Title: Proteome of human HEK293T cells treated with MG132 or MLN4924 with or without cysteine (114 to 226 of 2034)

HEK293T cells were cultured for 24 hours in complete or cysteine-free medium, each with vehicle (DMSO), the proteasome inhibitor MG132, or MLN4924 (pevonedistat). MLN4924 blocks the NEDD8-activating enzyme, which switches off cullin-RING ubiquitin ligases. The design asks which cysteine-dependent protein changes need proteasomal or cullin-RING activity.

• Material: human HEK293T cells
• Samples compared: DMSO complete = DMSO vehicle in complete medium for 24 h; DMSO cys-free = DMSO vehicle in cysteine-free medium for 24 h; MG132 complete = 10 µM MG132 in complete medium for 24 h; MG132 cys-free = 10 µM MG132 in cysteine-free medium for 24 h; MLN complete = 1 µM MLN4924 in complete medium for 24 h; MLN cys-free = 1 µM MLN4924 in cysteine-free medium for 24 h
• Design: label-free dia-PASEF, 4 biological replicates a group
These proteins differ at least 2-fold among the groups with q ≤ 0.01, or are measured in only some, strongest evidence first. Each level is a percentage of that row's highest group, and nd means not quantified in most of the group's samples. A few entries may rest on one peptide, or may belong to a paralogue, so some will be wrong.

gene name	DMSO complete	DMSO cys-free	MG132 complete	MG132 cys-free	MLN complete	MLN cys-free
LAMC1	29	35	100	70	22	22
PSRC1	30	37	42	57	100	91
RND3	nd	nd	64	100	11	5
CYTH1	nd	15	55	100	32	38
UBE2C	26	24	89	100	73	52
PRKAR1A	31	28	83	100	67	63
ORC6	23	27	92	100	68	43
NEU1	21	31	100	100	30	24
SUMO2	100	73	47	24	67	65
HAPSTR1	nd	17	89	100	26	16
ID4	31	22	100	80	31	29
UTP11	25	24	59	100	51	36
COL1A1	26	22	100	55	34	23
BAG3	36	28	82	100	35	33
FAM199X	23	21	91	100	33	29
ZNF580	52	53	77	100	27	33
BTBD10	24	24	33	24	100	81
RNF111	26	22	100	56	21	25
AURKB	31	24	51	61	100	74
C14orf119	26	36	100	96	35	35
TAX1BP1	25	29	100	99	25	28
ISCU	96	100	40	29	73	71
NCKAP5L	45	39	52	31	100	96
AMBRA1	34	34	42	30	100	98
YIPF4	30	24	81	100	21	31
VDAC2	33	30	32	34	91	100
CEP15	16	23	95	100	24	33
EMC4	19	27	55	100	52	58
RNF149	17	23	100	88	22	26
ANKRD1	nd	nd	12	100	nd	nd
CITED1	68	46	100	58	30	21
RAB7A	24	21	82	100	31	42
RRM2	29	29	81	100	87	83
ITM2B	20	21	92	100	16	30
CDCA8	35	26	52	57	100	63
OTUD1	13	17	53	100	28	25
DERPC	100	85	32	28	74	68
SSBP3	100	70	45	44	39	25
COA5	86	100	31	26	47	64
IFNGR1	32	41	100	84	21	26
CCDC28A	32	36	100	84	40	47
CENPF	33	30	100	60	90	73
METTL26	40	31	100	83	22	28
TOB2	nd	nd	100	83	14	33
EGR1	nd	nd	38	100	30	18
BACH1	36	35	48	38	100	99
SMOC1	100	89	12	nd	nd	nd
SQSTM1	38	33	100	72	44	34
LOC102724250	nd	nd	100	39	11	15
EFHD1	28	26	54	57	70	100
DCAF16	100	65	40	23	58	46
PLK1	19	21	60	75	100	55
OS9	29	44	100	77	28	31
TPRN	29	30	73	57	100	66
SLC20A1	25	31	100	68	19	25
POLGARF	24	26	83	43	100	81
HSPA13	31	43	83	100	29	35
POU3F2	100	60	28	29	27	24
COX4I1	100	95	34	33	70	65
TTC32	nd	nd	100	78	24	35
CDC42SE1	20	nd	100	79	25	25
PPP1R15B	21	23	100	69	62	49
REST	30	34	66	100	68	73
LRRC41	30	23	46	47	100	94
BCL2L12	31	38	95	100	77	77
CDC25B	nd	18	34	56	100	90
ZWINT	36	30	95	100	53	51
GGNBP2	24	25	100	65	38	29
USP54	58	60	39	29	100	89
AHNAK2	100	88	41	33	30	39
TK1	30	26	77	100	58	49
HSPH1	24	48	68	100	19	20
ASXL1	27	26	100	77	34	30
E2F3	29	37	89	75	75	100
BAHD1	28	27	74	80	92	100
SOX4	27	20	79	100	41	35
EIF3C	33	44	80	100	51	52
GTSE1	37	37	61	39	100	92
RPF1	28	28	93	100	22	27
INCENP	34	32	64	57	100	77
DDIT4	nd	nd	18	100	nd	nd
PCLAF	29	36	100	78	36	45
ZNF395	38	39	30	19	100	96
EURL	33	27	99	100	36	44
TACC3	41	31	69	45	100	82
NBPF9	21	nd	100	41	27	nd
USP1	33	45	84	100	45	45
ZNG1C/ZNG1E	32	34	82	100	32	30
LMOD1	100	94	27	26	74	66
HMGCS1	24	37	64	100	25	32
TPX2	39	34	84	63	100	84
AMOTL2	32	27	100	93	36	41
RAB11FIP4	29	30	100	71	52	52
AJUBA	33	29	35	29	100	91
TRIM65	100	81	30	27	83	80
TMED7	22	30	95	100	29	36
POLR1F	29	33	89	100	85	66
FTH1	33	30	95	100	29	43
FOS	nd	nd	67	100	17	9
MCM10	32	34	100	59	59	37
UCK2	26	25	76	100	26	33
LCORL	100	57	41	23	70	47
TSPYL1	24	42	100	70	77	79
MDFIC	48	55	95	100	24	32
MFAP3	69	64	100	96	nd	21
BUB1	29	33	100	77	69	58
CLSPN	36	33	89	49	100	90
PNMA8A	36	41	100	58	40	33
ZNF410	30	31	75	100	57	48
BRK1	31	17	24	28	100	83
TFE3	34	30	48	48	100	100
CBX6	28	39	79	100	28	30
CDKN1C	21	25	24	43	100	64